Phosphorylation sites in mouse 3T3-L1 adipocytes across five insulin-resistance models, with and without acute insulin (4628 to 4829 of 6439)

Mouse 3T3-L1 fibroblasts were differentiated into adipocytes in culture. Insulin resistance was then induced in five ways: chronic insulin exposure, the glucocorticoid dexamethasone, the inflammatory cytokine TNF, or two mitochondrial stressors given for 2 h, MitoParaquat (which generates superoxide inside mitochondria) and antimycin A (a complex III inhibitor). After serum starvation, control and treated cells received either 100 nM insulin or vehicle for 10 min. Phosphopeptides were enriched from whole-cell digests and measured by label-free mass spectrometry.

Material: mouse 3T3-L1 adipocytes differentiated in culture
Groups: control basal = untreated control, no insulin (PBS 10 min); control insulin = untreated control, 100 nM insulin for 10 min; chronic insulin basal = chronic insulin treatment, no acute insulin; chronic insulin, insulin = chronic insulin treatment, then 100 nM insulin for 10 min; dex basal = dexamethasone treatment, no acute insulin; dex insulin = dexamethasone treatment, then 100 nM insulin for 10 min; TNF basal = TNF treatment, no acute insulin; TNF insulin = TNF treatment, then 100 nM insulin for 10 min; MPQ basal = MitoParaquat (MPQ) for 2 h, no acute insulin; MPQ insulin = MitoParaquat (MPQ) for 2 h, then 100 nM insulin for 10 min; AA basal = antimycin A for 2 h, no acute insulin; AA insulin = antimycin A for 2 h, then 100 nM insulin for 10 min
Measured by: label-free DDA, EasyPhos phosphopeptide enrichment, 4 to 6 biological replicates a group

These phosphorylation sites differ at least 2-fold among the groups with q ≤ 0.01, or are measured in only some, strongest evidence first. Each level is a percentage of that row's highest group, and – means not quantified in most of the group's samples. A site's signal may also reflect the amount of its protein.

Gene,Site,Accession,control basal,control insulin,chronic insulin basal,"chronic insulin, insulin",dex basal,dex insulin,TNF basal,TNF insulin,MPQ basal,MPQ insulin,AA basal,AA insulin
Map3k7,S389,Q62073,70,54,59,28,100,68,80,91,65,52,26,31
Trappc12,S17,Q8K2L8,51,45,100,92,41,31,68,82,71,43,47,56
Yap1,S274,P46938,36,66,45,57,55,66,87,100,43,64,43,52
Nek9,S839,Q8K1R7,20,96,28,26,27,100,28,–,21,–,30,–
Sowahc,S205,Q8C0J6,77,55,54,78,59,59,100,83,68,76,55,50
MGI:2444899,T272,Q3UE31,–,88,–,–,–,100,–,27,–,43,–,–
Cep135,S1130,Q6P5D4,58,74,49,54,100,100,49,58,57,66,51,61
Synm,S778,Q70IV5,–,–,–,–,75,100,34,67,–,–,–,–
Prrc2b,S793,Q7TPM1,55,50,76,97,81,67,100,91,56,51,49,45
Glcci1,S98,Q8K3I9,51,47,97,53,24,19,49,51,71,45,100,89
Arhgap29,S937,Q8CGF1,72,100,65,64,31,57,42,71,73,75,52,83
Nfix,S280,P70257,53,100,58,37,44,61,44,67,47,87,40,72
Nhsl3,S543,A2A7S8,54,70,58,85,44,57,98,100,69,82,53,65
Etv3,S159,Q8R4Z4,20,82,30,47,83,100,20,52,23,37,27,26
Hps5,S534,P59438,100,50,42,44,34,40,54,50,81,55,55,46
Srsf9,Y207,Q9D0B0,38,37,48,48,100,67,65,61,53,48,86,55
Hnrnpu,S4,Q8VEK3,70,77,49,50,64,62,98,100,58,49,47,39
Gapdh,T73,P16858,60,65,100,91,33,39,27,27,47,53,52,32
Psen2,S52,Q61144,100,91,70,63,45,46,66,78,88,77,97,90
Srrm2,S1077,Q8BTI8,74,60,51,42,100,76,62,47,68,64,75,65
Dync1i2,S83,O88487,26,85,50,61,37,48,47,74,26,100,30,58
Dync1i2,T89,O88487,40,49,100,83,35,74,46,35,44,55,34,48
Sntb2,S90,Q61235,100,89,66,69,48,47,59,65,94,84,87,90
Arhgef17,S906,Q80U35,78,45,42,48,46,59,100,85,67,51,47,51
Prkaa1,Y352,Q5EG47,49,100,60,70,30,86,22,47,38,92,26,65
Cycs,S48,P62897,57,54,61,51,100,88,45,49,56,52,61,53
Bbx,S701,Q8VBW5,35,63,23,45,34,100,42,29,37,77,31,28
Irf2bp2,S438,E9Q1P8,45,98,63,100,61,99,62,69,36,93,47,80
Pde3b,S15,Q61409,66,100,53,29,46,57,56,50,54,71,40,58
Gripap1,S655,Q8VD04,40,37,100,57,76,44,95,36,87,43,65,19
Eif4b,S507,Q8BGD9,79,100,64,–,–,–,80,80,57,42,68,27
Cntln,S9,A2AM05,59,26,61,45,58,20,100,97,59,79,78,64
Srrm2,S1068,Q8BTI8,74,60,51,42,100,76,62,47,68,65,75,65
Raf1,S43,Q99N57,72,100,–,–,31,46,–,–,35,75,20,55
Arid1b,S1567,E9Q4N7,90,100,67,74,48,75,45,57,76,86,59,74
Mrtfa,T485,Q8K4J6,–,44,58,–,31,26,–,–,100,12,–,7
Arid4a,T151,F8VPQ2,95,25,66,68,100,20,93,44,–,29,54,29
Slc15a4,S299,Q91W98,99,89,50,31,57,52,70,89,86,66,90,100
Pabir1,S264,Q9DB52,61,49,67,76,59,43,55,41,71,64,100,80
Znf467,S348,Q8JZL0,80,98,87,66,27,24,69,66,93,54,100,68
Map4k4,S894,P97820,81,33,–,–,88,36,70,24,74,28,100,33
Lasp1,T104,Q61792,58,45,39,45,55,68,100,75,64,58,68,48
Brd4,S1054,Q9ESU6,48,45,58,62,100,90,64,48,48,53,56,47
Bag4,S175,Q8CI61,42,58,53,59,100,95,49,62,50,67,50,50
Wdr59,S361,Q8C0M0,100,92,47,41,22,46,81,87,89,68,72,85
Znf592,S78,Q8BHZ4,56,88,–,22,100,91,51,57,36,45,67,84
Patl1,T178,Q3TC46,67,–,93,–,100,–,69,–,76,–,86,35
Tyw3,S25,Q8BSA9,56,56,78,72,93,84,100,85,54,41,53,38
Gapvd1,S902,Q6PAR5,57,57,28,33,100,69,31,41,50,38,56,60
Tgoln1,T213,Q62313,75,56,66,100,46,36,91,–,89,73,38,–
Raph1,S5 and/or S17,F2Z3U3,55,58,100,96,46,35,41,37,63,43,60,56
Szt2,S717,A2A9C3,–,–,–,–,–,27,–,–,–,100,98,99
Zdhhc5,S409 and/or T411,Q8VDZ4,71,60,54,52,100,63,49,38,55,54,63,58
Cobll1,S551,Q3UMF0,47,45,100,92,85,74,76,71,49,42,47,39
Adrb2,S246,P18762,–,–,–,–,100,64,–,27,–,–,–,–
Mylk,S1798,Q6PDN3,20,47,28,43,35,61,44,100,27,62,19,37
Srrm2,S1288,Q8BTI8,74,45,26,20,35,60,60,80,100,100,27,26
Rnf214,S511,Q8BFU3,74,66,92,100,66,70,63,62,70,62,56,45
Nufip2,S213,Q5F2E7,45,38,90,100,53,42,65,66,51,48,54,50
Ahcyl1,S76,Q80SW1,97,–,23,–,–,–,64,–,100,52,40,–
Kiaa0232,S157,Q80U59,68,54,67,68,67,54,30,41,97,65,100,75
Cbl,S692,P22682,83,72,87,80,62,48,100,91,88,75,86,82
Ahctf1,S528,Q8CJF7,48,100,41,35,49,87,32,58,36,52,28,48
Mical3,S1695,Q8CJ19,85,95,96,99,49,61,78,75,87,100,57,66
Rsf1,S1312,E9PWW9,85,76,66,27,95,65,72,68,89,65,92,100
Ikbkg,S380,O88522,59,48,90,100,76,61,48,43,61,67,69,62
Dock11,S1240,A2AF47,72,56,58,61,36,26,40,51,55,56,100,90
Rsbn1,T793,Q80T69,–,87,–,28,54,100,40,48,34,81,47,73
Akap12,S1290,Q9WTQ5,27,64,66,53,–,–,24,–,55,42,100,65
Helz,S1785,Q6DFV5,–,–,32,–,100,73,–,–,–,95,–,–
Tiam1,T361,Q60610,54,100,63,84,–,11,63,57,58,68,31,43
Srrm2,S454,Q8BTI8,66,51,31,21,100,80,60,42,54,50,60,80
Myh10,S1956,Q61879,100,82,55,59,47,42,48,50,90,87,78,71
Zzef1,T1519,Q5SSH7,–,100,–,–,–,27,–,–,18,95,–,–
Foxo3,S7 and/or S12,Q9WVH4,30,32,62,51,100,81,95,88,38,32,31,32
Cdk16,S110,Q04735,60,41,30,20,100,57,49,31,60,22,39,30
Cyb5b,S73,Q9CQX2,35,–,66,100,32,26,–,17,34,45,61,–
Fhip1b,S510,Q3U2I3,100,75,58,47,62,44,25,45,74,51,42,44
Golm2,S365,Q6P2L7,45,36,29,46,–,–,100,94,53,50,60,53
Bcl7b,S148,Q921K9,56,42,69,74,100,69,63,63,54,34,94,86
Larp4,S642,Q8BWW4,52,48,100,94,51,45,52,53,57,50,58,59
Sipa1l1,S1249,Q8C0T5,57,57,45,47,38,34,100,94,50,54,50,49
Arhgap35,S975,Q91YM2,69,79,66,49,29,34,86,100,73,62,74,81
Eif2ak2,S223,Q03963,–,34,93,100,–,–,64,40,21,–,54,37
Snap23,S20,O09044,70,49,50,64,44,38,100,74,69,69,67,72
Mff,S129,Q6PCP5,59,56,48,49,100,69,37,44,49,34,79,96
Fasn,T976,P19096,100,84,48,41,38,41,28,29,96,71,68,80
Rbbp6,S1695,P97868,99,–,8,–,–,100,–,31,–,–,60,43
Map1a,S526 and/or S527,Q9QYR6,70,69,98,100,45,37,65,64,79,69,89,65
Epb41l5,S655,Q8BGS1,–,100,23,62,–,78,–,55,–,55,–,54
Yipf6,S7,Q8BR70,82,66,55,53,44,52,89,100,49,42,46,39
Elavl1,S202,P70372,95,84,100,76,67,63,89,72,83,58,51,42
Slain2,S358,Q8CI08,60,58,100,97,70,39,61,61,75,72,75,63
C3,S671,P01027,83,62,40,41,85,84,91,100,64,57,75,67
Map7d1,S548,A2AJI0,55,63,51,45,50,36,100,79,53,41,57,65
Bclaf1,S198,Q8K019,54,42,57,55,100,87,77,67,72,70,89,82
Nr1h3,S191,Q9Z0Y9,76,93,–,–,70,100,–,47,42,65,36,55
Bmp2k,S908,Q91Z96,40,38,39,–,100,91,40,58,–,44,–,38
Cfdp1,S203,O88271,27,85,–,28,–,97,55,76,–,100,29,65
Gypc,S89,Q78HU7,86,68,72,90,54,46,65,50,93,91,100,96
Stx4,S248,P70452,87,79,–,33,–,–,78,–,91,89,100,98
Pitpnm1,S621,O35954,100,85,42,42,50,49,52,58,89,77,70,70
Eif4ebp1,T45,Q60876,52,84,65,100,32,38,33,53,76,86,43,62
Trappc12,S309,Q8K2L8,53,85,52,100,33,42,42,54,29,32,32,39
Dtx2,Y214,Q8R3P2,90,100,55,29,45,22,57,21,60,78,84,98
Plin1,S222,Q8CGN5,100,61,67,42,68,41,68,47,72,37,61,54
Pcm1,S110,Q9R0L6,69,44,96,96,97,75,100,74,88,70,65,51
Kank2,S173,Q8BX02,79,53,100,64,33,34,54,40,73,40,54,42
Eif6,S239,O55135,59,36,100,40,36,25,29,51,59,22,28,29
Dnttip2,S140,Q8R2M2,25,30,47,37,100,82,49,47,32,47,54,45
Mier1,S487,Q5UAK0,44,71,59,70,76,99,55,100,44,100,52,75
Sipa1l1,S1181,Q8C0T5,77,66,100,88,48,48,81,76,74,63,74,70
Peak1,T692,Q69Z38,–,30,–,34,19,–,100,85,–,–,–,–
Plin1,S442,Q8CGN5,100,67,56,54,39,35,39,28,77,62,64,46
Mavs,S175,Q8VCF0,57,52,45,33,–,100,52,50,69,75,–,–
Cdkn1b,S178,P46414,69,54,99,90,83,58,56,46,88,82,100,68
Ssbp4,S320,Q3U4B1,57,51,47,52,85,70,100,80,51,47,52,50
Sgce,S363,O70258,56,41,85,65,72,62,89,100,66,21,77,82
Samd4a,S573,Q8CBY1,51,84,50,61,33,44,85,74,62,100,40,70
Slc12a7,S50,Q9WVL3,64,100,65,59,34,64,59,77,54,88,43,63
Peak1,S691,Q69Z38,36,34,44,53,27,25,100,–,35,30,31,31
Tns1,S154,E9Q0S6,65,72,25,26,95,100,37,38,66,48,59,59
Ncor2,S1745,Q9WU42,100,22,86,–,57,–,76,48,89,–,78,53
Fas,S313,P25446,32,–,–,–,–,–,100,96,–,–,–,–
Cic,S2280,Q924A2,–,18,–,100,–,28,–,74,–,33,–,63
Zfp36l2,S59,P23949,51,41,100,88,34,70,67,68,36,49,45,23
Lmod1,S19,Q8BVA4,64,50,32,35,100,96,29,–,60,47,36,44
Myo9a,T1428,Q8C170,–,100,–,25,–,79,–,54,20,–,–,72
Plekha5,T1027,E9Q6H8,83,36,89,59,–,28,82,100,83,88,83,62
Apba1,S250,B2RUJ5,63,53,84,60,29,42,100,64,63,68,88,66
Srrm2,S1305,Q8BTI8,72,53,53,46,100,69,62,51,60,59,58,59
Zc3h6,S199,Q8BYK8,49,46,47,48,100,90,51,46,60,53,59,60
Hdgfl2,S233,Q3UMU9,37,56,76,41,95,86,100,84,59,56,70,47
Itpkb,S247,B2RXC2,65,100,57,76,36,61,65,93,60,98,51,52
Ptk2,S850,P34152,69,100,31,60,40,84,57,66,60,90,30,42
Cast,S335,P51125,41,39,–,28,38,34,41,31,40,46,100,86
Bclaf1,S494,Q8K019,57,47,63,62,100,82,84,74,65,61,70,63
Peak1,S649,Q69Z38,69,64,67,100,–,52,71,72,73,45,20,21
Baiap2,T341,Q8BKX1,29,100,48,66,35,–,31,–,21,–,20,33
Hnrnpa1,S95,P49312,40,47,70,84,76,72,100,75,36,51,40,46
Chchd3,S112,Q9CRB9,35,36,21,28,47,26,100,92,48,49,56,47
Itgb1bp1,S34,O35671,69,38,30,27,83,57,54,25,57,32,100,46
Cast,S442,P51125,45,59,76,100,33,53,53,64,47,71,55,77
Pxn,T263,Q8VI36,44,44,83,83,83,100,82,83,45,61,86,78
Septin2,S354,P42208,81,77,82,100,42,50,82,77,79,80,59,63
Hivep2,S811,Q3UHF7,40,55,–,33,–,10,80,49,100,68,60,44
Rbpms,S14,Q9WVB0,59,50,97,84,84,54,69,53,64,48,100,76
Srrm1,S795,Q52KI8,92,62,65,45,99,71,52,32,100,65,91,97
Ncoa2,S499,Q61026,56,47,53,50,90,100,55,41,42,37,38,30
Usp9x,S1609,P70398,90,68,98,80,45,33,47,65,90,56,100,95
Ccnl2,S366,Q9JJA7,100,71,48,50,36,51,35,52,78,60,67,75
Nolc1,S626,E9Q5C9,54,44,65,68,100,80,70,62,66,63,70,65
Mbd5,S264,B1AYB6,31,65,50,57,75,100,23,40,45,52,55,54
Jcad,S1234,Q5DTX6,23,36,74,52,100,57,32,47,43,24,21,29
Tmem45b,S273,Q8VCZ2,85,88,76,65,55,49,48,56,92,100,72,90
Nav1,S762,Q8CH77,59,61,73,100,46,54,76,62,54,60,50,43
Mdh1,S241,P14152,67,64,65,65,93,100,49,48,58,58,56,62
Map4,S630,P27546,77,60,77,89,43,34,100,90,83,80,82,63
Oxsr1,S324,Q6P9R2,–,67,–,37,100,49,21,71,–,62,–,37
Htatsf1,S679,Q8BGC0,48,51,78,100,72,81,65,68,65,64,56,73
Ctnnd1,S288,P30999,45,–,–,–,28,–,58,100,21,–,–,–
Pabir1,S140,Q9DB52,63,69,45,51,100,84,55,42,81,91,82,62
Pabir1,S144,Q9DB52,63,69,45,51,100,84,55,42,81,91,82,62
Ehd1,S456,Q9WVK4,61,77,89,100,42,39,74,94,59,65,45,67
Dnttip2,S353,Q8R2M2,27,30,36,30,40,42,100,99,25,29,29,28
Tppp,S34,Q7TQD2,62,83,33,34,96,87,–,32,79,100,86,85
Bnip3,T66,O55003,62,57,95,81,100,90,43,44,72,65,64,48
Bclaf1,S529,Q8K019,61,46,58,63,100,92,70,64,73,64,72,66
Bnip3l,S119,Q9Z2F7,65,43,100,87,72,70,60,51,74,54,67,65
Foxo3,S314,Q9WVH4,–,–,–,100,–,42,–,34,–,26,–,34
Ttbk2,S1034,Q3UVR3,–,88,–,66,–,76,–,83,–,100,–,48
Map4k4,S619,P97820,71,68,87,75,24,28,96,100,76,55,66,60
Rps6ka3,S369,P18654,100,71,68,67,40,37,63,63,95,65,81,75
Clspn,S417,Q80YR7,–,–,36,22,–,–,100,83,–,–,47,–
Cep131,S222,Q62036,81,37,86,71,83,56,100,53,77,35,75,41
Ctps2,S568,P70303,53,41,57,11,11,–,25,20,75,36,100,36
Carhsp1,T17,Q9CR86,57,–,100,26,55,24,61,21,52,–,–,72
Ptch1,T1181,Q61115,51,50,83,100,25,25,33,41,42,49,34,38
Cbr1,S30,P48758,34,38,45,50,92,100,38,44,30,36,37,43
Crk,S125,Q64010,20,79,33,27,38,66,32,65,24,61,55,100
Mast3,S156,Q3U214,100,–,94,79,79,–,42,41,88,27,93,74
Tmem106b,S33,Q80X71,80,97,38,56,22,64,53,–,–,100,–,–
Syncrip,S249,Q7TMK9,37,42,37,47,25,33,100,83,34,38,33,30
Tcf20,S588,Q9EPQ8,71,69,85,79,58,47,100,88,78,77,93,81
Pa2g4,S2,P50580,60,58,46,35,50,46,100,89,35,32,32,27
Cdc23,T596,Q8BGZ4,55,100,–,25,–,21,52,89,26,38,39,36
Tcp11l2,S16,Q8K1H7,50,53,61,55,100,80,65,60,55,45,54,45
Dock5,S1765,B2RY04,74,95,51,55,86,100,44,76,56,81,46,62
Irs1,S416,P35569,100,42,–,–,33,6,–,–,73,–,–,–
Bcar3,S358,Q9QZK2,59,70,41,100,–,26,–,91,31,65,34,78
Bcl7a,S156,Q9CXE2,98,92,25,28,100,93,71,46,62,100,99,83
Pcm1,T1847,Q9R0L6,53,45,64,69,51,41,100,83,57,58,61,53
R3hdm2,S381,Q80TM6,60,57,67,58,100,67,62,52,64,44,43,39
Dusp16,S397,Q6PCP3,68,51,57,45,100,58,99,67,62,47,61,44
Rad23b,S171,P54728,–,–,22,–,–,–,32,27,–,–,100,99
Prrc2a,S1217,Q7TSC1,52,90,77,75,48,100,60,79,54,98,41,73
Pabpc4,S616,Q6PHQ9,91,90,89,95,99,100,94,96,90,24,81,89
Eif4b,S497,Q8BGD9,62,59,92,67,100,78,61,63,61,42,44,38
Eya1,S313,P97767,93,97,68,62,50,–,33,58,91,96,86,100
Cavin2,T276,Q63918,91,47,69,46,84,81,83,46,100,66,69,53
Kif7,S659,B7ZNG0,–,–,–,72,35,38,–,–,100,–,–,–
Ptpn12,T519,P35831,33,42,46,100,26,27,45,48,22,34,36,65